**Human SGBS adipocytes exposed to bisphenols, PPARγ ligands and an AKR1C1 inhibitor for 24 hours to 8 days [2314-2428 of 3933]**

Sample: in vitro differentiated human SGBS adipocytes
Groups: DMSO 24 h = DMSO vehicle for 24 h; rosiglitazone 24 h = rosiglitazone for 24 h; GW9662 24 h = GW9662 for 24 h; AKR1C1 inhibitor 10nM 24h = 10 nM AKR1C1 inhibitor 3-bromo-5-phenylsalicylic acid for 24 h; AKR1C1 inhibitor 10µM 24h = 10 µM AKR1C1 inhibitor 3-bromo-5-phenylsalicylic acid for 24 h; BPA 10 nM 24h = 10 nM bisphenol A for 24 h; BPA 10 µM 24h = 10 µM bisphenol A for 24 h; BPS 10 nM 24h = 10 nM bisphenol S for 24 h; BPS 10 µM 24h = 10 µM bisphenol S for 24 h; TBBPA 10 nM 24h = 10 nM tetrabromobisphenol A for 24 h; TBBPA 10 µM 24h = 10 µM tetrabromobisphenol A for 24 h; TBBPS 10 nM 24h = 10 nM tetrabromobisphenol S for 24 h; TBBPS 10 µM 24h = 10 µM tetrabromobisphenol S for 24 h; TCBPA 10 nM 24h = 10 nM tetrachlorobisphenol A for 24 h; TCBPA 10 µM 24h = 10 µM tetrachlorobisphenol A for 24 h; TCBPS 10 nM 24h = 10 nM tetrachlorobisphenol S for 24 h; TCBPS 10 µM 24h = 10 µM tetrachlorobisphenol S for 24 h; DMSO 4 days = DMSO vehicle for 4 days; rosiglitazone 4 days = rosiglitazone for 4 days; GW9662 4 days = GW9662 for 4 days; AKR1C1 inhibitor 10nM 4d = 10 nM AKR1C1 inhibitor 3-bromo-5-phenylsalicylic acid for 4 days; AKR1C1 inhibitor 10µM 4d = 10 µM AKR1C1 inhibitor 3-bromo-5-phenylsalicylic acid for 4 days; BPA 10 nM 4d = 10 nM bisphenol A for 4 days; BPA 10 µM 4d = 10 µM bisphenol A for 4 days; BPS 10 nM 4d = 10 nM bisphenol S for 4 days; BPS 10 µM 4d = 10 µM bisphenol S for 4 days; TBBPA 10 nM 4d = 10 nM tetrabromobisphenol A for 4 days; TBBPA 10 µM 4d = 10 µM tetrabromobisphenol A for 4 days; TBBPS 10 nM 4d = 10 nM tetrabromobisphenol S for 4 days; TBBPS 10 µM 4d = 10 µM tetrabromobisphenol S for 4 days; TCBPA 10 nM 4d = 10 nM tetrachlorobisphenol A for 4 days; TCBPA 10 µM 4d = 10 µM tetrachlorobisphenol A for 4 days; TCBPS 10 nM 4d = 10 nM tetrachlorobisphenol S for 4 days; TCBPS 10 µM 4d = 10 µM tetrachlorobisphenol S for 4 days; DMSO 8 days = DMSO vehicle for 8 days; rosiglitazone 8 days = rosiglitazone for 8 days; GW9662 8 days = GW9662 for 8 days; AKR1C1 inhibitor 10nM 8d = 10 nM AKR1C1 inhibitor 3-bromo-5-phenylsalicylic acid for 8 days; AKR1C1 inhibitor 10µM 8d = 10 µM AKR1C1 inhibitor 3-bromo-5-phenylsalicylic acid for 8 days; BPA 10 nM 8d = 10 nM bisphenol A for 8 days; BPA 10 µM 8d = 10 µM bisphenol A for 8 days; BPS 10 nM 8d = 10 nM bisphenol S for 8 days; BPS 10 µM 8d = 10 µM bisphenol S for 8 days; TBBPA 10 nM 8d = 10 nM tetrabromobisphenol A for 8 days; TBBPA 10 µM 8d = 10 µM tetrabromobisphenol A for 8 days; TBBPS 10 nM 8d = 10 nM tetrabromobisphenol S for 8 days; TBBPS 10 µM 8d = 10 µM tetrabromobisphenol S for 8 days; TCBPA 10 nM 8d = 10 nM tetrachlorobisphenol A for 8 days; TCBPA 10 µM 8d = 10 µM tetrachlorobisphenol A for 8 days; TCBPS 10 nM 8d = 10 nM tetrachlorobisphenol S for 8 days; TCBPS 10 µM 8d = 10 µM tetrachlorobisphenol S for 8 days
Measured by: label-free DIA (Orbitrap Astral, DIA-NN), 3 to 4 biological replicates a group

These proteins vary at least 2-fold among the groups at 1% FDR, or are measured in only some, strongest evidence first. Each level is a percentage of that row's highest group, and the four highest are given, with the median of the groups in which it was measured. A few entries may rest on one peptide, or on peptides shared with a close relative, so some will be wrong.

Symbol	Accession	Protein name	Levels
TTI1	O43156	TELO2-interacting protein 1 homolog	TBBPS 10 µM 8d (100), rosiglitazone 8 days (99), rosiglitazone 4 days (98), AKR1C1 inhibitor 10µM 8d (92), median of 51 (80)
SUN2	Q9UH99	SUN domain-containing protein 2	AKR1C1 inhibitor 10µM 24h (100), AKR1C1 inhibitor 10nM 24h (97), BPA 10 nM 8d (90), DMSO 8 days (90), median of 51 (75)
RRP1	P56182	Ribosomal RNA processing protein 1 homolog A	AKR1C1 inhibitor 10µM 24h (100), AKR1C1 inhibitor 10nM 24h (98), DMSO 24 h (86), BPS 10 µM 24h (76), median of 51 (53)
CNNM3	Q8NE01	Metal transporter CNNM3	TBBPA 10 µM 8d (100), TCBPA 10 µM 8d (90), AKR1C1 inhibitor 10µM 8d (69), TBBPS 10 µM 8d (68), median of 51 (56)
NDUFV2	P19404	NADH dehydrogenase [ubiquinone] flavoprotein 2, mitochondrial	TCBPS 10 µM 4d (100), BPA 10 nM 24h (99), TBBPS 10 µM 8d (95), TCBPA 10 nM 4d (87), median of 51 (68)
OARD1	Q9Y530	ADP-ribose glycohydrolase OARD1	TBBPA 10 µM 8d (100), TCBPA 10 µM 8d (89), TBBPS 10 µM 8d (79), rosiglitazone 8 days (76), median of 51 (53)
ACSF2	Q96CM8	Medium-chain acyl-CoA ligase ACSF2, mitochondrial	rosiglitazone 8 days (100), rosiglitazone 4 days (87), TBBPS 10 µM 8d (83), TCBPS 10 µM 8d (83), median of 51 (67)
CD164	Q04900	Sialomucin core protein 24	DMSO 24 h (100), rosiglitazone 24 h (51), TBBPA 10 µM 4d (28), BPA 10 µM 8d (26), median of 44 (15)
PPIE	Q9UNP9	Peptidyl-prolyl cis-trans isomerase E	TCBPS 10 nM 24h (100), TBBPS 10 µM 4d (100), TBBPS 10 µM 24h (97), rosiglitazone 24 h (96), median of 51 (77)
HLA-E	P13747	HLA class I histocompatibility antigen, alpha chain E	rosiglitazone 8 days (100), DMSO 24 h (64), rosiglitazone 4 days (61), TCBPS 10 µM 8d (60), median of 51 (46)
TMED1	Q13445	Transmembrane emp24 domain-containing protein 1	TBBPA 10 µM 8d (100), DMSO 4 days (80), GW9662 4 days (73), TCBPA 10 µM 4d (73), median of 51 (59)
TRIP6	Q15654	Thyroid receptor-interacting protein 6	DMSO 8 days (100), TBBPA 10 µM 8d (92), TCBPA 10 µM 8d (90), BPA 10 nM 8d (89), median of 51 (67)
POP4	O95707	Ribonuclease P protein subunit p29	DMSO 24 h (100), rosiglitazone 24 h (96), GW9662 24 h (93), TBBPA 10 µM 24h (89), median of 51 (68)
HMGN3	Q15651	High mobility group nucleosome-binding domain-containing protein 3	TBBPA 10 µM 8d (100), GW9662 24 h (91), DMSO 24 h (89), AKR1C1 inhibitor 10µM 24h (84), median of 51 (58)
PDCD1LG2	Q9BQ51	Programmed cell death 1 ligand 2	TCBPA 10 µM 8d (100), TBBPA 10 µM 8d (99), TCBPA 10 nM 24h (79), BPS 10 nM 24h (77), median of 50 (45)
G6PC3	Q9BUM1	Glucose-6-phosphatase 3	rosiglitazone 8 days (100), DMSO 24 h (87), DMSO 8 days (80), GW9662 24 h (78), median of 51 (53)
MCM6	Q14566	DNA replication licensing factor MCM6	TCBPS 10 nM 8d (100), BPA 10 nM 8d (100), DMSO 8 days (97), TBBPS 10 nM 8d (96), median of 50 (74)
RPL37A	P61513	Large ribosomal subunit protein eL43	DMSO 24 h (100), GW9662 24 h (91), rosiglitazone 24 h (90), rosiglitazone 8 days (77), median of 51 (61)
EGLN1	Q9GZT9	Egl nine homolog 1	TCBPS 10 µM 24h (100), TCBPS 10 nM 24h (99), TBBPS 10 µM 8d (98), TCBPS 10 µM 8d (98), median of 51 (89)
CUEDC1	Q9NWM3	CUE domain-containing protein 1	BPA 10 nM 8d (100), TCBPA 10 nM 8d (99), TBBPA 10 nM 8d (96), TBBPS 10 nM 8d (93), median of 51 (72)
SLC16A1	P53985	Monocarboxylate transporter 1	TBBPA 10 µM 8d (100), TCBPA 10 µM 8d (66), TBBPA 10 µM 24h (64), rosiglitazone 8 days (63), median of 51 (53)
TNFRSF1A	P19438	Tumor necrosis factor receptor superfamily member 1A	TCBPS 10 nM 24h (100), TCBPS 10 µM 24h (99), TBBPS 10 nM 24h (97), AKR1C1 inhibitor 10µM 24h (94), median of 51 (68)
PKN1	Q16512	Serine/threonine-protein kinase N1	TCBPA 10 µM 8d (100), TBBPA 10 µM 4d (90), TCBPA 10 µM 4d (88), BPA 10 nM 8d (88), median of 51 (69)
RNF149	Q8NC42	E3 ubiquitin-protein ligase RNF149	TBBPA 10 µM 8d (100), TBBPS 10 µM 24h (77), BPS 10 µM 24h (66), TCBPA 10 µM 8d (63), median of 51 (50)
HELZ2	Q9BYK8	3'-5' exoribonuclease HELZ2	rosiglitazone 4 days (100), DMSO 24 h (88), GW9662 24 h (86), TCBPS 10 nM 24h (86), median of 51 (68)
LETMD1	Q6P1Q0	LETM1 domain-containing protein 1	rosiglitazone 8 days (100), TBBPA 10 µM 8d (91), AKR1C1 inhibitor 10µM 8d (84), TCBPS 10 µM 8d (80), median of 51 (66)
CMC2	Q9NRP2	COX assembly mitochondrial protein 2 homolog	TBBPS 10 µM 8d (100), TBBPS 10 µM 4d (100), rosiglitazone 8 days (98), BPA 10 µM 4d (98), median of 51 (70)
JUND	P17535	Transcription factor JunD	TCBPA 10 µM 8d (100), TCBPA 10 µM 4d (83), TBBPA 10 µM 4d (75), TCBPA 10 nM 24h (68), median of 51 (52)
HSPB1	P04792	Heat shock protein beta-1	TCBPA 10 nM 4d (100), GW9662 4 days (100), TCBPS 10 nM 8d (96), BPS 10 nM 4d (95), median of 51 (79)
ITM2C	Q9NQX7	Integral membrane protein 2C	DMSO 24 h (100), TBBPS 10 nM 24h (89), TCBPS 10 µM 24h (88), TBBPA 10 nM 24h (86), median of 51 (62)
SDC3	O75056	Syndecan-3	DMSO 8 days (100), BPS 10 nM 8d (92), GW9662 4 days (89), GW9662 8 days (88), median of 51 (66)
AMZ2	Q86W34	Archaemetzincin-2	TCBPS 10 µM 8d (100), TBBPS 10 µM 8d (100), AKR1C1 inhibitor 10µM 8d (100), AKR1C1 inhibitor 10nM 8d (95), median of 51 (71)
SH2B1	Q9NRF2	SH2B adapter protein 1	GW9662 8 days (100), BPS 10 nM 8d (98), TBBPA 10 nM 8d (98), TCBPS 10 nM 8d (96), median of 51 (82)
TMEM260	Q9NX78	Protein O-mannosyl-transferase TMEM260	TBBPA 10 µM 8d (100), TCBPS 10 nM 8d (85), BPS 10 nM 8d (85), BPA 10 nM 8d (81), median of 51 (64)
FRMD6	Q96NE9	FERM domain-containing protein 6	BPA 10 nM 8d (100), TCBPS 10 nM 8d (91), GW9662 4 days (90), AKR1C1 inhibitor 10nM 24h (90), median of 51 (74)
LAMTOR2	Q9Y2Q5	Ragulator complex protein LAMTOR2	TBBPA 10 µM 8d (100), TCBPA 10 µM 4d (96), TCBPA 10 µM 8d (94), TCBPA 10 nM 4d (93), median of 51 (73)
LHFPL2	Q6ZUX7	LHFPL tetraspan subfamily member 2 protein	TBBPA 10 µM 8d (100), GW9662 24 h (63), rosiglitazone 8 days (62), DMSO 24 h (62), median of 51 (42)
CCDC167	Q9P0B6	Coiled-coil domain-containing protein 167	TBBPA 10 µM 8d (100), rosiglitazone 4 days (91), TCBPA 10 µM 8d (81), TBBPA 10 µM 4d (76), median of 51 (63)
SNRPE	P62304	Small nuclear ribonucleoprotein E	DMSO 24 h (100), GW9662 24 h (86), rosiglitazone 24 h (83), TBBPS 10 nM 24h (80), median of 51 (61)
TXN2	Q99757	Thioredoxin, mitochondrial	BPA 10 µM 24h (100), BPA 10 nM 24h (94), TBBPA 10 nM 24h (84), TCBPA 10 µM 24h (81), median of 51 (42)
ZEB2	O60315	Zinc finger E-box-binding homeobox 2	rosiglitazone 24 h (100), BPS 10 µM 24h (95), AKR1C1 inhibitor 10nM 24h (94), DMSO 24 h (91), median of 51 (76)
AP1S2	P56377	AP-1 complex subunit sigma-2	DMSO 8 days (100), TCBPS 10 nM 8d (99), BPS 10 nM 8d (97), BPA 10 nM 8d (92), median of 51 (71)
SH3BP2	P78314	SH3 domain-binding protein 2	TCBPA 10 µM 4d (100), TCBPA 10 µM 8d (95), TCBPA 10 nM 24h (92), TBBPA 10 µM 4d (87), median of 51 (65)
SVBP	Q8N300	Small vasohibin-binding protein	DMSO 8 days (100), TCBPA 10 nM 8d (88), TCBPS 10 µM 8d (87), BPA 10 nM 4d (84), median of 51 (66)
TNFRSF12A	Q9NP84	Tumor necrosis factor receptor superfamily member 12A	TBBPA 10 µM 8d (100), TBBPA 10 nM 24h (91), TCBPA 10 nM 24h (86), AKR1C1 inhibitor 10nM 24h (82), median of 50 (48)
SULF1	Q8IWU6	Extracellular sulfatase Sulf-1	TCBPA 10 µM 8d (100), AKR1C1 inhibitor 10µM 24h (95), AKR1C1 inhibitor 10nM 24h (94), TBBPA 10 µM 8d (90), median of 51 (43)
WDTC1	Q8N5D0	WD and tetratricopeptide repeats protein 1	TBBPS 10 µM 4d (100), TCBPS 10 µM 8d (98), TCBPS 10 µM 4d (97), rosiglitazone 8 days (96), median of 51 (83)
CRCP	O75575	DNA-directed RNA polymerase III subunit RPC9	TBBPS 10 nM 24h (100), rosiglitazone 4 days (92), rosiglitazone 24 h (91), TCBPS 10 µM 4d (91), median of 51 (58)
UQCR11	O14957	Cytochrome b-c1 complex subunit 10	DMSO 24 h (100), TBBPS 10 µM 8d (95), TCBPS 10 nM 8d (70), rosiglitazone 8 days (69), median of 51 (45)
AP3M2	P53677	AP-3 complex subunit mu-2	TBBPA 10 µM 8d (100), TCBPA 10 µM 8d (94), TCBPA 10 µM 4d (81), TBBPA 10 µM 4d (73), median of 51 (56)
NIPAL2	Q9H841	NIPA-like protein 2	DMSO 8 days (100), TBBPS 10 µM 4d (93), TCBPA 10 nM 8d (79), GW9662 8 days (78), median of 50 (61)
METTL26	Q96S19	Methyltransferase-like 26	TBBPA 10 nM 24h (100), BPA 10 µM 24h (97), TCBPA 10 nM 24h (95), TCBPA 10 µM 24h (90), median of 51 (47)
NPHP3	Q7Z494	Nephrocystin-3	BPS 10 nM 8d (100), AKR1C1 inhibitor 10nM 8d (100), TBBPA 10 µM 4d (98), BPA 10 nM 8d (97), median of 51 (81)
CLEC3B	P05452	Tetranectin	DMSO 8 days (100), DMSO 4 days (91), TBBPA 10 µM 8d (91), BPA 10 nM 8d (83), median of 51 (63)
NAALADL2	Q58DX5	Inactive N-acetylated-alpha-linked acidic dipeptidase-like protein 2	TBBPA 10 µM 8d (100), GW9662 24 h (73), TCBPA 10 µM 8d (73), TBBPA 10 µM 4d (72), median of 51 (57)
KDSR	Q06136	3-ketodihydrosphingosine reductase	TBBPA 10 µM 8d (100), TCBPA 10 µM 8d (82), rosiglitazone 8 days (79), BPA 10 nM 8d (71), median of 51 (60)
TUBB2B	Q9BVA1	Tubulin beta-2B chain	rosiglitazone 24 h (100), DMSO 24 h (52), TBBPA 10 µM 4d (51), TBBPA 10 µM 24h (45), median of 42 (21)
SMAP	O00193	Small acidic protein	rosiglitazone 24 h (100), rosiglitazone 8 days (97), GW9662 24 h (86), TCBPA 10 µM 24h (85), median of 51 (43)
CPNE2	Q96FN4	Copine-2	DMSO 24 h (100), AKR1C1 inhibitor 10nM 4d (88), GW9662 24 h (88), rosiglitazone 24 h (87), median of 51 (79)
PIGH	Q14442	Phosphatidylinositol N-acetylglucosaminyltransferase subunit H	TCBPA 10 nM 4d (100), TBBPS 10 nM 4d (89), TCBPS 10 µM 8d (88), BPS 10 nM 4d (86), median of 51 (76)
MFSD1	Q9H3U5	Lysosomal dipeptide transporter MFSD1	TBBPA 10 µM 8d (100), BPA 10 µM 8d (69), TCBPA 10 µM 8d (62), TCBPA 10 µM 4d (62), median of 51 (51)
SDC4	P31431	Syndecan-4	DMSO 8 days (100), BPA 10 µM 8d (100), BPA 10 nM 8d (95), DMSO 4 days (90), median of 51 (60)
STX3	Q13277	Syntaxin-3	TBBPA 10 µM 8d (100), BPA 10 µM 8d (71), TBBPA 10 nM 8d (69), TCBPA 10 µM 8d (69), median of 51 (45)
B3GAT3	O94766	Galactosylgalactosylxylosylprotein 3-beta-glucuronosyltransferase 3	DMSO 24 h (100), rosiglitazone 8 days (95), GW9662 24 h (88), BPA 10 µM 8d (87), median of 51 (67)
MALSU1	Q96EH3	Mitochondrial assembly of ribosomal large subunit protein 1	rosiglitazone 8 days (100), rosiglitazone 24 h (95), GW9662 24 h (92), rosiglitazone 4 days (80), median of 51 (64)
CDS2	O95674	Phosphatidate cytidylyltransferase 2	rosiglitazone 8 days (100), DMSO 8 days (90), DMSO 24 h (78), GW9662 8 days (74), median of 51 (46)
CHD1L	Q86WJ1	Chromodomain-helicase-DNA-binding protein 1-like	DMSO 24 h (100), rosiglitazone 24 h (89), GW9662 24 h (82), TCBPS 10 µM 24h (79), median of 51 (66)
ADAM9	Q13443	Disintegrin and metalloproteinase domain-containing protein 9	TBBPA 10 µM 8d (100), BPA 10 µM 8d (77), TCBPA 10 µM 8d (76), BPA 10 nM 8d (72), median of 51 (62)
LPCAT2	Q7L5N7	Lysophosphatidylcholine acyltransferase 2	TBBPA 10 µM 8d (100), TCBPA 10 µM 4d (86), AKR1C1 inhibitor 10nM 24h (83), BPA 10 nM 4d (82), median of 51 (68)
NOP56	O00567	Nucleolar protein 56	AKR1C1 inhibitor 10µM 24h (100), AKR1C1 inhibitor 10nM 24h (99), BPS 10 nM 24h (59), TBBPS 10 nM 24h (58), median of 51 (45)
ADNP	Q9H2P0	Activity-dependent neuroprotector homeobox protein	DMSO 24 h (100), GW9662 24 h (98), TCBPS 10 µM 24h (98), rosiglitazone 24 h (97), median of 51 (80)
PAPPA	Q13219	Pappalysin-1	GW9662 8 days (100), GW9662 4 days (98), TCBPS 10 nM 8d (90), BPA 10 nM 8d (84), median of 49 (54)
NDFIP2	Q9NV92	NEDD4 family-interacting protein 2	TBBPA 10 µM 8d (100), TBBPS 10 nM 24h (54), TBBPS 10 µM 24h (52), BPS 10 µM 24h (50), median of 51 (30)
MANEA	Q5SRI9	Glycoprotein endo-alpha-1,2-mannosidase	GW9662 24 h (100), DMSO 24 h (99), rosiglitazone 24 h (96), BPA 10 nM 24h (95), median of 51 (73)
FCRLA	Q7L513	Fc receptor-like A	TCBPS 10 µM 8d (100), TBBPS 10 µM 8d (94), TCBPS 10 µM 4d (78), AKR1C1 inhibitor 10µM 4d (72), median of 46 (46)
PRKN	O60260	E3 ubiquitin-protein ligase parkin	AKR1C1 inhibitor 10µM 8d (100), TCBPS 10 µM 8d (100), TBBPS 10 µM 4d (98), BPS 10 µM 8d (94), median of 51 (76)
MGAT3	Q09327	Beta-1,4-mannosyl-glycoprotein 4-beta-N-acetylglucosaminyltransferase	rosiglitazone 24 h (100), rosiglitazone 8 days (78), TCBPS 10 µM 24h (59), TBBPS 10 µM 8d (57), median of 34 (33)
COX7A2L	O14548	Cytochrome c oxidase subunit 7A2-like, mitochondrial	TBBPS 10 nM 4d (100), BPS 10 µM 4d (95), TBBPS 10 µM 8d (94), BPS 10 nM 4d (93), median of 51 (74)
HPS5	Q9UPZ3	BLOC-2 complex member HPS5	AKR1C1 inhibitor 10nM 4d (100), TCBPS 10 nM 4d (97), AKR1C1 inhibitor 10µM 4d (96), AKR1C1 inhibitor 10µM 8d (94), median of 51 (80)
TESK1	Q15569	Dual specificity testis-specific protein kinase 1	TCBPS 10 µM 8d (100), TBBPS 10 µM 8d (95), AKR1C1 inhibitor 10µM 8d (92), rosiglitazone 8 days (89), median of 51 (74)
TMCO4	Q5TGY1	Transmembrane and coiled-coil domain-containing protein 4	TCBPS 10 µM 4d (100), rosiglitazone 24 h (100), TCBPA 10 nM 4d (98), TCBPS 10 µM 8d (97), median of 51 (84)
LTBP2	Q14767	Latent-transforming growth factor beta-binding protein 2	AKR1C1 inhibitor 10nM 24h (100), TCBPA 10 µM 4d (94), AKR1C1 inhibitor 10µM 24h (85), TBBPA 10 µM 4d (79), median of 51 (62)
SPECC1	Q5M775	Cytospin-B	DMSO 8 days (100), BPA 10 µM 8d (96), TCBPA 10 nM 8d (93), DMSO 24 h (92), median of 51 (82)
FAM118B	Q9BPY3	Protein FAM118B	rosiglitazone 24 h (100), TCBPS 10 µM 24h (97), TBBPS 10 nM 24h (95), rosiglitazone 8 days (94), median of 51 (73)
PDK3	Q15120	[Pyruvate dehydrogenase (acetyl-transferring)] kinase isozyme 3, mitochondrial	rosiglitazone 8 days (100), TBBPS 10 µM 8d (83), TCBPS 10 µM 8d (73), TBBPS 10 µM 4d (67), median of 51 (46)
TMEM231	Q9H6L2	Transmembrane protein 231	DMSO 24 h (100), BPA 10 nM 24h (95), TCBPS 10 µM 24h (94), TCBPA 10 µM 24h (94), median of 51 (68)
CHMP5	Q9NZZ3	Charged multivesicular body protein 5	AKR1C1 inhibitor 10nM 8d (100), TBBPS 10 µM 4d (95), TBBPS 10 nM 8d (94), TBBPA 10 nM 8d (94), median of 51 (84)
GORASP2	Q9H8Y8	Golgi reassembly-stacking protein 2	TCBPA 10 µM 8d (100), TBBPA 10 µM 8d (97), TBBPA 10 µM 4d (73), TCBPA 10 µM 4d (69), median of 51 (54)
TMEM19	Q96HH6	Transmembrane protein 19	TCBPS 10 nM 8d (100), TBBPS 10 nM 8d (99), AKR1C1 inhibitor 10nM 8d (98), BPA 10 nM 8d (97), median of 51 (75)
PPT1	P50897	Palmitoyl-protein thioesterase 1	GW9662 24 h (100), BPA 10 µM 24h (97), TBBPA 10 µM 24h (93), TCBPA 10 µM 24h (92), median of 51 (73)
SYPL1	Q16563	Synaptophysin-like protein 1	TBBPA 10 µM 8d (100), BPA 10 µM 8d (80), AKR1C1 inhibitor 10nM 8d (77), TCBPA 10 µM 8d (77), median of 51 (58)
SLC66A3	Q8N755	Solute carrier family 66 member 3	TBBPA 10 µM 8d (100), AKR1C1 inhibitor 10nM 8d (80), BPA 10 nM 8d (74), TBBPA 10 nM 8d (74), median of 51 (54)
SMIM20	Q8N5G0	Small integral membrane protein 20	rosiglitazone 8 days (100), TBBPS 10 µM 8d (93), TCBPA 10 µM 4d (93), TBBPS 10 nM 4d (92), median of 51 (65)
STX2	P32856	Syntaxin-2	TBBPA 10 µM 8d (100), DMSO 8 days (71), BPA 10 nM 8d (66), BPA 10 µM 8d (62), median of 51 (52)
RPS28	P62857	Small ribosomal subunit protein eS28	TBBPS 10 µM 24h (100), TBBPS 10 µM 4d (96), TCBPS 10 µM 4d (93), BPS 10 µM 24h (91), median of 51 (76)
SRPX2	O60687	Sushi repeat-containing protein SRPX2	TBBPA 10 µM 8d (100), TCBPA 10 µM 8d (66), TCBPA 10 µM 4d (60), TBBPA 10 µM 4d (51), median of 49 (28)
TUB	P50607	Tubby protein homolog	rosiglitazone 8 days (100), rosiglitazone 24 h (90), TCBPS 10 µM 8d (79), DMSO 24 h (77), median of 51 (57)
RAPGEF1	Q13905	Rap guanine nucleotide exchange factor 1	AKR1C1 inhibitor 10µM 8d (100), TCBPA 10 nM 8d (91), TBBPS 10 µM 8d (88), TCBPS 10 µM 8d (88), median of 51 (71)
NIPSNAP3B	Q9BS92	Protein NipSnap homolog 3B	TBBPA 10 µM 8d (100), TCBPA 10 µM 8d (94), TBBPA 10 µM 4d (51), BPA 10 µM 8d (50), median of 42 (30)
FAM110B	Q8TC76	Protein FAM110B	TBBPA 10 µM 8d (100), TCBPA 10 µM 8d (82), TBBPA 10 µM 4d (78), BPA 10 µM 4d (75), median of 51 (40)
LAMTOR3	Q9UHA4	Ragulator complex protein LAMTOR3	TBBPA 10 µM 8d (100), BPA 10 µM 8d (85), TCBPA 10 µM 8d (84), BPA 10 nM 8d (76), median of 51 (66)
R3HCC1	Q9Y3T6	R3H and coiled-coil domain-containing protein 1	rosiglitazone 8 days (100), rosiglitazone 24 h (97), BPA 10 µM 24h (85), rosiglitazone 4 days (83), median of 51 (69)
UBP1	Q9NZI7	Upstream-binding protein 1	TBBPS 10 µM 24h (100), GW9662 24 h (90), TCBPS 10 µM 4d (86), AKR1C1 inhibitor 10µM 24h (86), median of 51 (70)
PROS1	P07225	Vitamin K-dependent protein S	TBBPS 10 µM 4d (100), GW9662 8 days (97), GW9662 4 days (81), TBBPS 10 µM 8d (69), median of 28 (42)
NAPEPLD	Q6IQ20	N-acyl-phosphatidylethanolamine-hydrolyzing phospholipase D	AKR1C1 inhibitor 10nM 8d (100), rosiglitazone 4 days (100), BPS 10 µM 8d (95), GW9662 8 days (94), median of 51 (75)
ARHGAP22	Q7Z5H3	Rho GTPase-activating protein 22	TBBPA 10 µM 8d (100), TCBPA 10 µM 8d (99), TCBPA 10 µM 4d (85), BPS 10 nM 8d (84), median of 51 (48)
PTCD2	Q8WV60	Pentatricopeptide repeat-containing protein 2, mitochondrial	GW9662 24 h (100), AKR1C1 inhibitor 10µM 8d (98), AKR1C1 inhibitor 10µM 24h (97), DMSO 24 h (96), median of 51 (78)
GALC	P54803	Galactocerebrosidase	TBBPA 10 µM 8d (100), BPA 10 nM 8d (74), GW9662 8 days (74), TBBPS 10 nM 8d (74), median of 51 (57)
RIN1	Q13671	Ras and Rab interactor 1	TCBPA 10 µM 8d (100), TCBPS 10 nM 8d (85), BPS 10 nM 8d (83), BPA 10 nM 8d (81), median of 51 (67)
SLC25A33	Q9BSK2	Solute carrier family 25 member 33	rosiglitazone 8 days (100), rosiglitazone 4 days (98), TCBPS 10 µM 8d (96), rosiglitazone 24 h (89), median of 51 (50)
MACROH2A1	O75367	Core histone macro-H2A.1	TBBPA 10 µM 8d (100), BPS 10 nM 8d (44), AKR1C1 inhibitor 10nM 24h (43), AKR1C1 inhibitor 10µM 24h (41), median of 51 (23)
VAMP4	O75379	Vesicle-associated membrane protein 4	rosiglitazone 24 h (100), TBBPA 10 µM 8d (94), TCBPA 10 nM 24h (91), BPS 10 µM 24h (90), median of 51 (65)
C6orf89	Q6UWU4	Bombesin receptor-activated protein C6orf89	TBBPA 10 µM 8d (100), TCBPA 10 µM 8d (91), TCBPA 10 µM 4d (89), TBBPA 10 µM 4d (78), median of 51 (55)
ELOC	Q15369	Elongin-C	BPA 10 µM 24h (100), TBBPA 10 nM 24h (89), BPS 10 nM 24h (79), TCBPA 10 µM 24h (75), median of 51 (62)
NFIB	O00712	Nuclear factor 1 B-type	TCBPA 10 µM 8d (100), TBBPA 10 µM 8d (99), TBBPA 10 µM 4d (97), TCBPA 10 µM 4d (84), median of 51 (52)